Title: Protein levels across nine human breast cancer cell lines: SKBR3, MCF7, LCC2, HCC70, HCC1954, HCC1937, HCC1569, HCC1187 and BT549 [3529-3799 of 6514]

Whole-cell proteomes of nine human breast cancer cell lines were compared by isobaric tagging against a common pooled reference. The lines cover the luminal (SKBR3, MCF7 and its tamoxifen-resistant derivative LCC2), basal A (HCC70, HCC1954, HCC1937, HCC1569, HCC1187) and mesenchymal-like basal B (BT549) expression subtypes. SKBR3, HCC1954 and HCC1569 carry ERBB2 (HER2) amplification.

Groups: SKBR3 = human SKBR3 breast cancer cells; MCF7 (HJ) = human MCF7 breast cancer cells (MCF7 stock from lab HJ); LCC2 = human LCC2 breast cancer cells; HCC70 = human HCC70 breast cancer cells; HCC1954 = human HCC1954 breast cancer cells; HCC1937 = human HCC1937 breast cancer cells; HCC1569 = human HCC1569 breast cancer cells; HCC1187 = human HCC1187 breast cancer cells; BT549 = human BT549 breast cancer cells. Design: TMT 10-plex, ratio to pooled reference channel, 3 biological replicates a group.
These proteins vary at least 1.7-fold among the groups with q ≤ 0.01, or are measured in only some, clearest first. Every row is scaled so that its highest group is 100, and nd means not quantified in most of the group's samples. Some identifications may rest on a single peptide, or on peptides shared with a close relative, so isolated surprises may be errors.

gene,name,SKBR3,MCF7 (HJ),LCC2,HCC70,HCC1954,HCC1937,HCC1569,HCC1187,BT549
RCC2,Protein RCC2,55,82,60,100,74,63,67,88,49
VPS37A,Vacuolar protein sorting-associated protein 37A,58,84,69,42,53,57,60,78,100
ZBTB22,Zinc finger and BTB domain-containing protein 22,34,73,98,49,52,35,53,100,40
TSC22D1,TSC22 domain family protein 1,74,82,82,56,69,84,44,90,100
NCOA1,Nuclear receptor coactivator 1,55,60,44,76,53,61,88,100,56
RAB7A,Ras-related protein Rab-7a,73,75,86,99,73,83,100,48,96
TNIK,TRAF2 and NCK-interacting protein kinase,49,33,29,100,54,91,40,37,54
ZMIZ1,Zinc finger MIZ domain-containing protein 1,95,52,65,43,39,36,42,100,38
KIF11,Kinesin-like protein KIF11,48,60,77,86,92,60,65,68,100
BLTP2,Bridge-like lipid transfer protein family member 2,100,62,65,52,58,60,54,49,50
FAM83D,Protein FAM83D,62,49,73,49,72,100,69,50,61
NDUFB11,"NADH dehydrogenase (ubiquinone) 1 beta subcomplex, 11, 17.3kDa",100,65,71,48,56,52,56,51,52
NDUFA12,NADH dehydrogenase [ubiquinone] 1 alpha subcomplex subunit 12,100,57,77,50,53,44,60,56,56
BCKDK,Branched-chain alpha-ketoacid dehydrogenase kinase,85,65,69,71,51,93,64,49,100
GRB2,Growth factor receptor-bound protein 2,60,100,70,60,56,48,57,61,53
CHAMP1,Chromosome alignment-maintaining phosphoprotein 1,72,56,50,49,52,49,60,100,66
TCEAL1,Transcription elongation factor A protein-like 1,50,95,100,45,62,64,37,66,69
UXS1,UDP-glucuronic acid decarboxylase 1,65,68,50,45,79,78,100,51,77
MID2,Probable E3 ubiquitin-protein ligase MID2,46,100,79,63,62,49,66,59,36
NKX2-2,Homeobox protein Nkx-2.2,27,23,33,30,27,30,100,26,34
AK5,Adenylate kinase isoenzyme 5,14,11,12,72,13,17,13,14,100
PRKAG2,5'-AMP-activated protein kinase subunit gamma-2,54,42,37,75,83,55,61,61,100
P4HB,Protein disulfide-isomerase,100,60,58,60,49,49,74,52,56
GDAP1,Ganglioside-induced differentiation-associated protein 1,43,42,100,30,37,63,49,35,37
BRWD1,Bromodomain and WD repeat-containing protein 1,59,100,84,73,90,74,51,60,50
TMEM30B,Cell cycle control protein 50B,71,89,61,100,66,59,36,41,35
STAG1,Cohesin subunit SA-1,57,93,96,94,64,51,100,60,60
IRF2BP2,Interferon regulatory factor 2-binding protein 2,67,53,49,74,90,61,100,69,70
CD55,Complement decay-accelerating factor,66,95,60,83,83,80,100,49,63
NDUFS7,"NADH dehydrogenase [ubiquinone] iron-sulfur protein 7, mitochondrial",100,57,74,45,59,52,53,60,61
NRDE2,Nuclear exosome regulator NRDE2,100,77,79,53,48,50,54,53,50
HNRNPDL,Heterogeneous nuclear ribonucleoprotein D-like,62,54,49,58,81,64,67,100,70
NOS1AP,Carboxyl-terminal PDZ ligand of neuronal nitric oxide synthase protein,37,97,56,66,40,100,56,57,51
CLIP4,CAP-Gly domain-containing linker protein 4,48,34,31,90,36,100,60,42,50
TMEM175,Endosomal/lysosomal proton channel TMEM175,27,59,40,60,28,45,64,100,95
GARRE1,Granule associated Rac and RHOG effector protein 1,100,54,42,46,61,56,43,65,48
IGSF3,Immunoglobulin superfamily member 3,90,93,100,76,62,58,48,83,41
CDKN2C,Cyclin-dependent kinase 4 inhibitor C,50,38,35,41,34,31,33,37,100
ATP5IF1,"ATPase inhibitor, mitochondrial",100,80,60,93,68,91,84,48,91
CT83,cancer/testis antigen 83,21,28,24,77,100,88,29,26,24
SMYD2,N-lysine methyltransferase SMYD2,95,50,66,50,75,56,78,100,50
CYRIB,CYFIP-related Rac1 interactor B,55,59,50,85,63,100,95,67,72
DGKQ,Diacylglycerol kinase theta,39,82,36,59,57,52,38,100,34
ABLIM2,Actin-binding LIM protein 2,40,95,64,100,53,60,50,100,45
UBL3,Ubiquitin-like protein 3,39,35,100,28,37,23,28,20,46
GJC1,Gap junction gamma-1 protein,33,36,30,37,42,36,59,56,100
IRX4,Iroquois-class homeodomain protein IRX-4,20,31,67,29,35,35,100,19,36
CFL2,Cofilin-2,57,46,49,45,87,59,74,55,100
CNNM2,Metal transporter CNNM2,43,100,57,54,46,55,95,41,82
MTMR6,"Phosphatidylinositol-3,5-bisphosphate 3-phosphatase MTMR6",61,71,71,42,62,48,52,69,100
BCR,Breakpoint cluster region protein,49,56,64,79,100,75,72,66,53
SLC39A9,Zinc transporter ZIP9,100,83,74,75,76,68,40,61,64
CHPF2,Chondroitin sulfate glucuronyltransferase,53,55,50,58,55,46,69,95,100
TK1,"Thymidine kinase, cytosolic",93,76,100,67,97,76,62,51,54
PJA1,E3 ubiquitin-protein ligase Praja-1,28,27,27,48,55,61,53,100,42
ADPRH,ADP-ribosylhydrolase ARH1,30,28,31,36,38,100,36,44,30
ID1,DNA-binding protein inhibitor ID-1,40,50,74,63,62,73,40,100,66
ENSA,Alpha-endosulfine,75,90,100,69,63,48,52,90,59
CLCN6,H(+)/Cl(-) exchange transporter 6,48,36,30,45,32,43,68,43,100
MCCC1,"Methylcrotonoyl-CoA carboxylase subunit alpha, mitochondrial",100,66,57,70,60,75,84,56,49
HGSNAT,Heparan-alpha-glucosaminide N-acetyltransferase,30,32,36,28,55,60,85,100,82
ATRN,Attractin,81,58,64,47,73,70,99,100,74
APRT,Adenine phosphoribosyltransferase,69,100,80,95,73,82,61,48,48
RBBP4,Histone-binding protein RBBP4,49,60,56,71,55,60,74,100,75
ZNF706,Zinc finger protein 706,47,70,92,58,100,69,94,55,70
CCNB1,G2/mitotic-specific cyclin-B1,45,47,52,47,83,63,65,65,100
LRRC41,Leucine-rich repeat-containing protein 41,76,98,100,48,69,55,84,90,54
GBA1,Lysosomal acid glucosylceramidase,69,60,69,64,63,49,68,46,100
PAIP1,Polyadenylate-binding protein-interacting protein 1,61,69,65,48,100,69,57,76,56
ZNF330,Zinc finger protein 330,68,43,63,57,57,80,100,49,67
MYBBP1A,Myb-binding protein 1A,77,59,75,54,92,85,81,48,100
FAM241A,Uncharacterized protein FAM241A,45,82,55,100,39,90,50,86,44
SPAG7,Sperm-associated antigen 7,51,100,77,45,68,59,77,58,57
MAPKAPK2,MAP kinase-activated protein kinase 2,60,64,79,69,68,44,59,100,46
SPPL2A,Signal peptide peptidase-like 2A,47,100,60,71,57,50,39,46,76
PTGES2,Prostaglandin E synthase 2,100,74,60,55,55,53,63,46,58
CASKIN2,Caskin-2,80,100,82,63,68,64,55,50,45
AURKA,Aurora kinase A,61,48,58,42,100,67,66,43,73
APOOL,MICOS complex subunit MIC27,100,73,46,64,58,47,59,80,54
UBR1,E3 ubiquitin-protein ligase UBR1,100,45,62,49,52,54,46,50,48
CUL4B,Cullin-4B,62,52,49,56,54,50,50,64,100
DBI,Acyl-CoA-binding protein,86,80,72,71,58,61,100,49,60
LRRC1,Leucine-rich repeat-containing protein 1,82,78,93,95,100,72,67,61,45
NUF2,Kinetochore protein Nuf2,49,58,78,81,84,88,83,94,100
RUSC2,AP-4 complex accessory subunit RUSC2,50,28,25,36,23,45,48,45,100
MRFAP1,MORF4 family-associated protein 1,41,82,100,49,76,70,41,54,66
BUD23,18S rRNA (guanine-N(7))-methyltransferase,100,56,50,61,60,53,98,58,66
PACSIN2,Protein kinase C and casein kinase substrate in neurons protein 2,77,50,57,100,58,74,98,63,63
PSEN1,Presenilin-1,34,48,45,60,51,53,38,60,100
HSD17B10,hydroxysteroid (17-beta) dehydrogenase 10,100,72,81,50,64,53,94,62,68
PCNP,PEST proteolytic signal-containing nuclear protein,74,57,59,70,57,59,100,48,66
HTT,Huntingtin,53,100,91,73,57,50,57,72,64
FHIP2B,FHF complex subunit HOOK-interacting protein 2B,54,100,65,49,52,55,56,90,92
ZFYVE1,Zinc finger FYVE domain-containing protein 1,67,66,58,58,44,50,47,56,100
SCARF2,Scavenger receptor class F member 2,22,25,25,28,28,30,100,28,40
DNMT3A,DNA (cytosine-5)-methyltransferase 3A,73,93,88,55,50,62,62,100,50
TOB1,Protein Tob1,80,65,100,32,43,44,35,42,39
NDUFAB1,"Acyl carrier protein, mitochondrial",100,86,78,59,56,61,80,51,54
CSTF2T,Cleavage stimulation factor subunit 2 tau variant,70,51,90,47,64,55,52,100,71
LPP,Lipoma-preferred partner,73,68,50,100,85,80,60,61,51
TARBP1,tRNA (guanosine(18)-2'-O)-methyltransferase TARBP1,76,51,52,100,94,64,100,68,56
BBX,HMG box transcription factor BBX,46,69,67,81,60,73,100,67,68
PRPS1,Ribose-phosphate pyrophosphokinase 1,69,52,47,74,77,52,61,48,100
MRM3,"rRNA methyltransferase 3, mitochondrial",79,72,73,46,58,74,58,54,100
VAMP8,Vesicle-associated membrane protein 8,100,72,75,91,76,77,62,70,42
SPTSSB,Serine palmitoyltransferase small subunit B,45,100,67,54,38,46,35,32,33
TPCN2,Two pore channel protein 2,100,69,53,55,50,92,36,51,66
OMA1,"Metalloendopeptidase OMA1, mitochondrial",100,62,59,76,59,51,44,53,42
NDUFB7,NADH dehydrogenase [ubiquinone] 1 beta subcomplex subunit 7,100,74,76,54,57,47,60,58,60
GRAMD4,GRAM domain-containing protein 4,55,55,46,70,48,40,69,100,46
VPS37B,Vacuolar protein sorting-associated protein 37B,54,54,56,83,83,72,100,46,60
FRYL,Protein furry homolog-like,54,76,54,69,77,79,50,56,100
ATXN7L3B,Ataxin-7-like protein 3B,34,87,100,43,47,51,41,64,48
GOLM1,Golgi membrane protein 1,100,52,69,87,76,69,50,76,82
EFNA1,Ephrin-A1,43,28,30,48,33,31,100,47,37
TBL1X,F-box-like/WD repeat-containing protein TBL1X,36,100,86,53,33,37,78,44,38
TXNDC12,Thioredoxin domain-containing protein 12,54,55,52,78,52,56,92,70,100
LONRF2,LON peptidase N-terminal domain and RING finger protein 2,30,100,76,32,29,26,28,31,37
PITPNC1,Cytoplasmic phosphatidylinositol transfer protein 1,46,100,90,79,78,45,44,47,39
VAC14,Protein VAC14 homolog,46,65,58,100,65,69,48,57,50
SRSF4,Serine/arginine-rich splicing factor 4,62,58,50,90,72,67,100,78,81
CILK1,Serine/threonine-protein kinase ICK,93,68,100,96,78,50,67,45,87
PARL,"Presenilin-associated rhomboid-like protein, mitochondrial",100,71,68,59,52,92,71,51,49
MTA3,Metastasis-associated protein MTA3,100,64,59,85,55,68,75,55,46
PPP1R7,Protein phosphatase 1 regulatory subunit 7,74,100,86,92,60,50,62,65,63
YTHDC2,3'-5' RNA helicase YTHDC2,66,49,59,51,100,53,77,54,53
HPRT1,Hypoxanthine-guanine phosphoribosyltransferase,46,84,97,96,73,100,50,72,80
NAGA,Alpha-N-acetylgalactosaminidase,52,72,71,99,48,63,100,46,48
KMT5C,Histone-lysine N-methyltransferase KMT5C,59,100,68,54,46,50,37,56,33
TM9SF2,Transmembrane 9 superfamily member 2,100,62,55,64,60,69,50,78,95
UNG,Uracil-DNA glycosylase,51,65,100,49,51,68,60,65,37
TTMP,TPA-induced transmembrane protein,34,32,30,87,100,81,41,34,64
KLK8,Kallikrein-8,31,24,28,28,100,65,30,46,25
PIMREG,Protein PIMREG,34,39,44,47,57,60,51,47,100
MPP2,MAGUK p55 subfamily member 2,41,56,64,45,45,65,100,43,47
CHCHD1,Small ribosomal subunit protein mS37,100,64,77,53,57,40,46,61,58
UBE3B,Ubiquitin-protein ligase E3B,94,95,100,63,50,50,81,77,70
GLMP,Glycosylated lysosomal membrane protein,34,24,26,35,22,36,41,31,100
CNBP,CCHC-type zinc finger nucleic acid binding protein,53,65,50,85,47,55,100,78,77
USP24,Ubiquitin carboxyl-terminal hydrolase 24,67,50,54,90,69,64,77,100,76
LTV1,Protein LTV1 homolog,94,56,73,46,87,77,84,100,90
TOM1L1,TOM1-like protein 1,68,100,94,48,62,53,44,50,58
BST2,Bone marrow stromal antigen 2,40,35,74,81,69,85,68,92,100
CDK5RAP3,CDK5 regulatory subunit-associated protein 3,74,100,96,70,87,87,68,50,58
RNF146,E3 ubiquitin-protein ligase RNF146,41,64,66,48,52,66,40,100,77
N4BP1,NEDD4-binding protein 1,69,48,51,100,67,80,44,84,52
AP1B1,AP-1 complex subunit beta-1,82,93,69,100,63,61,58,54,51
ABLIM3,Actin-binding LIM protein 3,28,53,68,66,59,100,33,27,27
CSK,Tyrosine-protein kinase CSK,82,100,85,75,62,50,76,74,51
E2F5,Transcription factor E2F5,26,60,49,52,28,40,46,78,100
PLEKHN1,Pleckstrin homology domain-containing family N member 1,73,48,50,100,61,73,56,44,37
ARID2,AT-rich interactive domain-containing protein 2,77,100,99,56,57,53,62,56,52
CEP97,Centrosomal protein of 97 kDa,56,54,100,67,60,60,75,50,80
ZSCAN21,Zinc finger and SCAN domain-containing protein 21,100,63,79,45,48,38,67,77,55
EZR,Ezrin,98,62,52,72,100,82,53,54,63
PGAM1,Phosphoglycerate mutase 1,52,68,68,57,59,46,69,51,100
ICMT,Protein-S-isoprenylcysteine O-methyltransferase,73,61,48,100,57,61,39,76,76
ATXN3,Ataxin-3,46,89,100,65,59,51,45,65,56
ALDH1B1,"Aldehyde dehydrogenase X, mitochondrial",51,61,62,100,65,89,95,71,90
SH3D19,SH3 domain-containing protein 19,72,46,52,53,79,100,47,48,73
HLTF,Helicase-like transcription factor,60,60,98,89,53,70,100,55,53
ASB13,Ankyrin repeat and SOCS box protein 13,45,100,76,51,37,50,46,43,42
EPM2AIP1,EPM2A-interacting protein 1,100,69,95,56,65,74,37,56,42
IRF3,Interferon regulatory factor 3,82,100,87,66,76,64,41,78,59
LDLRAP1,Low density lipoprotein receptor adapter protein 1,70,52,52,100,71,55,43,43,59
TRAF5,TNF receptor-associated factor 5,47,63,93,99,73,64,100,92,64
ALG3,"Dol-P-Man:Man(5)GlcNAc(2)-PP-Dol alpha-1,3-mannosyltransferase",99,51,54,99,49,77,100,40,77
GLB1L,Beta-galactosidase-1-like protein,29,31,30,37,41,37,100,29,50
AKAP9,A-kinase anchor protein 9,99,100,71,77,66,51,58,66,54
IMPA2,Inositol monophosphatase 2,47,49,49,88,77,90,100,95,66
LZTFL1,Leucine zipper transcription factor-like protein 1,66,53,49,100,74,67,69,53,96
EHD4,EH domain-containing protein 4,91,63,78,70,71,100,49,68,77
STBD1,Starch-binding domain-containing protein 1,53,54,60,66,100,46,65,42,76
CTSK,Cathepsin K,26,23,28,19,53,40,28,42,100
ACTB,"Actin, cytoplasmic 1",43,43,35,54,100,66,49,87,50
NCLN,BOS complex subunit NCLN,65,51,50,57,71,71,100,65,96
GFER,FAD-linked sulfhydryl oxidase ALR,100,50,65,56,47,64,45,44,54
MPND,MPN domain-containing protein,37,100,65,61,37,44,49,36,35
TRIOBP,TRIO and F-actin-binding protein,61,67,57,91,76,82,69,50,100
CHKA,Choline kinase alpha,69,59,62,46,72,100,60,67,48
ECE1,Endothelin-converting enzyme 1,55,62,48,99,55,69,57,64,100
SCAMP1,Secretory carrier-associated membrane protein 1,55,80,90,54,68,47,67,77,100
FBXL6,F-box/LRR-repeat protein 6,47,51,47,45,65,100,51,62,44
BET1L,BET1-like protein,100,40,46,40,43,44,44,65,66
NENF,Neudesin,54,50,44,100,61,56,76,57,60
ACOX3,Peroxisomal acyl-coenzyme A oxidase 3,50,100,87,89,64,56,55,89,58
C2orf76,UPF0538 protein C2orf76,70,79,100,62,55,39,90,40,47
CAP1,Adenylyl cyclase-associated protein 1,76,62,52,99,82,66,55,91,100
PAAF1,Proteasomal ATPase-associated factor 1,62,100,74,58,56,57,63,44,62
MSTO1,Protein misato homolog 1,100,50,54,50,71,50,53,64,56
SLFN11,Schlafen family member 11,100,43,33,44,38,38,42,79,91
PIAS2,E3 SUMO-protein ligase PIAS2,53,41,55,47,49,38,100,86,64
MBD2,Methyl-CpG-binding domain protein 2,77,71,63,100,75,49,64,100,64
OTUD6B,Deubiquitinase OTUD6B,100,68,67,64,98,93,71,49,73
CDR2,Cerebellar degeneration-related protein 2,63,45,59,100,79,73,60,76,87
FBXO17,F-box only protein 17,34,61,100,34,36,75,69,32,50
TNPO2,Transportin-2,58,73,77,56,50,71,76,100,51
CRACDL,CRACD-like protein,100,90,56,84,53,67,34,56,39
RSBN1,Lysine-specific demethylase 9,52,93,100,57,60,53,47,46,55
FAM83G,Protein FAM83G,60,81,78,62,70,100,42,73,83
DHRS11,dehydrogenase/reductase (SDR family) member 11,100,69,43,67,89,100,50,63,47
HADHB,"Trifunctional enzyme subunit beta, mitochondrial",100,78,72,74,61,65,78,60,49
MT-ND1,NADH-ubiquinone oxidoreductase chain 1,100,49,79,39,44,35,51,54,40
TAOK2,Serine/threonine-protein kinase TAO2,53,100,75,73,51,77,58,69,54
SLC25A16,Solute carrier family 25 member 16,100,88,66,57,61,52,43,39,73
DPP7,Dipeptidyl peptidase 2,89,100,77,69,54,55,95,70,44
IVNS1ABP,Influenza virus NS1A-binding protein,54,73,81,68,61,49,62,95,100
GPR108,Protein GPR108,100,64,56,52,67,44,47,51,60
RAD51AP1,RAD51-associated protein 1,63,55,67,68,100,81,67,68,49
KLHL9,Kelch-like protein 9,60,48,76,77,63,78,60,70,100
CLUH,Clustered mitochondria protein homolog,100,58,67,49,72,69,56,62,71
AP1G2,AP-1 complex subunit gamma-like 2,100,87,91,70,69,74,57,64,42
NBN,Nibrin,100,54,54,59,57,63,73,55,50
AIFM1,"Apoptosis-inducing factor 1, mitochondrial",84,67,84,53,65,65,52,53,100
PSD3,PH and SEC7 domain-containing protein 3,43,75,51,46,46,55,100,62,56
RHEB,GTP-binding protein Rheb,69,53,52,100,98,59,97,69,99
ZFPM1,Zinc finger protein ZFPM1,36,100,74,87,71,71,50,53,43
WDR89,WD repeat-containing protein 89,92,83,78,81,100,91,61,41,92
OPHN1,Oligophrenin-1,88,55,53,99,88,73,46,100,44
ATP6AP2,Renin receptor,54,62,59,61,58,50,60,46,100
MSRB2,"Methionine-R-sulfoxide reductase B2, mitochondrial",56,73,45,100,43,46,52,44,38
ARHGAP12,Rho GTPase-activating protein 12,47,90,61,100,81,83,64,73,91
ELP1,Elongator complex protein 1,78,100,84,49,77,80,59,72,82
MRPL33,Large ribosomal subunit protein bL33m,100,67,75,52,64,50,66,51,53
TTLL12,Tubulin--tyrosine ligase-like protein 12,93,53,58,89,57,69,100,64,53
SNAP29,Synaptosomal-associated protein 29,53,60,65,63,100,71,57,49,60
MANEAL,"Glycoprotein endo-alpha-1,2-mannosidase-like protein",27,100,44,31,43,90,58,52,38
TRADD,Tumor necrosis factor receptor type 1-associated DEATH domain protein,53,89,52,100,68,68,43,96,72
COMTD1,Catechol O-methyltransferase domain-containing protein 1,100,35,42,44,37,32,32,32,38
SDCCAG8,Serologically defined colon cancer antigen 8,46,54,58,86,60,96,90,100,70
FAM111B,Serine protease FAM111B,73,59,65,100,100,49,57,90,61
NKIRAS1,NF-kappa-B inhibitor-interacting Ras-like protein 1,75,56,100,47,79,51,48,37,62
FBXL16,F-box/LRR-repeat protein 16,31,100,94,29,68,37,29,30,50
CRLF3,Cytokine receptor-like factor 3,100,54,78,61,91,65,61,51,60
SIGIRR,Single Ig IL-1-related receptor,55,100,67,52,44,51,37,51,34
UROD,Uroporphyrinogen decarboxylase,58,64,50,100,55,72,68,71,86
LMBRD2,G-protein coupled receptor-associated protein LMBRD2,68,66,45,100,71,80,46,57,61
POLR1G,DNA-directed RNA polymerase I subunit RPA34,79,55,65,46,100,72,60,61,73
FHIP1A,FHF complex subunit HOOK-interacting protein 1A,90,55,40,73,56,100,68,76,67
OGFOD1,Prolyl 3-hydroxylase OGFOD1,69,50,61,55,100,82,54,57,81
GZF1,GDNF-inducible zinc finger protein 1,66,62,73,43,46,52,100,56,71
DAG1,Dystroglycan 1,100,53,50,60,71,68,45,58,78
FPGT,Fucose-1-phosphate guanylyltransferase,100,46,56,94,49,49,44,58,57
SDF4,stromal cell derived factor 4,64,57,51,93,59,55,60,65,100
PDXDC1,Pyridoxal-dependent decarboxylase domain-containing protein 1,97,82,65,100,74,72,55,99,52
ADAT1,tRNA-specific adenosine deaminase 1,49,95,80,96,95,100,52,53,55
ASNS,Asparagine synthetase [glutamine-hydrolyzing],63,59,73,72,50,55,54,100,58
GLRX3,Glutaredoxin-3,61,62,56,52,65,100,50,54,52
WNT6,Protein Wnt-6,30,29,30,26,29,29,100,25,23
NEU1,Sialidase-1,49,46,42,46,55,38,100,53,64
PGM2,Phosphopentomutase,72,82,50,100,87,80,77,66,57
KHNYN,Protein KHNYN,50,89,98,100,74,69,59,49,62
PTPN3,Tyrosine-protein phosphatase non-receptor type 3,100,53,50,74,66,56,56,57,42
VCP,Transitional endoplasmic reticulum ATPase,67,67,62,91,58,70,50,75,100
COQ8A,"Atypical kinase COQ8A, mitochondrial",85,53,53,54,59,47,100,69,60
VAV2,Guanine nucleotide exchange factor VAV2,81,100,71,56,61,52,52,83,54
AURKB,Aurora kinase B,44,63,67,77,100,71,79,71,89
FBXW8,F-box/WD repeat-containing protein 8,37,66,100,57,47,56,69,62,73
DEGS1,Sphingolipid delta(4)-desaturase DES1,49,36,55,65,59,53,68,53,100
DKK1,Dickkopf-related protein 1,31,54,69,35,70,46,32,37,100
TFAP2A,Transcription factor AP-2-alpha,74,49,100,80,95,89,46,89,68
EFCAB14,EF-hand calcium-binding domain-containing protein 14,71,46,43,100,66,60,92,71,56
PPP6R1,Serine/threonine-protein phosphatase 6 regulatory subunit 1,59,66,64,80,88,100,49,67,71
LYAR,Cell growth-regulating nucleolar protein,55,66,100,56,100,51,83,68,87
LETMD1,LETM1 domain-containing protein 1,100,83,67,79,47,79,81,72,98
CHDH,"Choline dehydrogenase, mitochondrial",45,67,62,73,56,56,99,100,47
ZNF518A,zinc finger protein 518A,71,91,100,80,71,66,85,77,45
PPCS,Phosphopantothenate--cysteine ligase,100,68,61,70,57,48,61,69,51
ABTB3,Ankyrin repeat- and BTB/POZ domain-containing protein 3,38,48,64,36,100,69,28,35,28
CHD7,Chromodomain-helicase-DNA-binding protein 7,55,51,64,56,56,66,89,100,75
BUD13,BUD13 homolog,57,48,47,61,51,65,78,100,64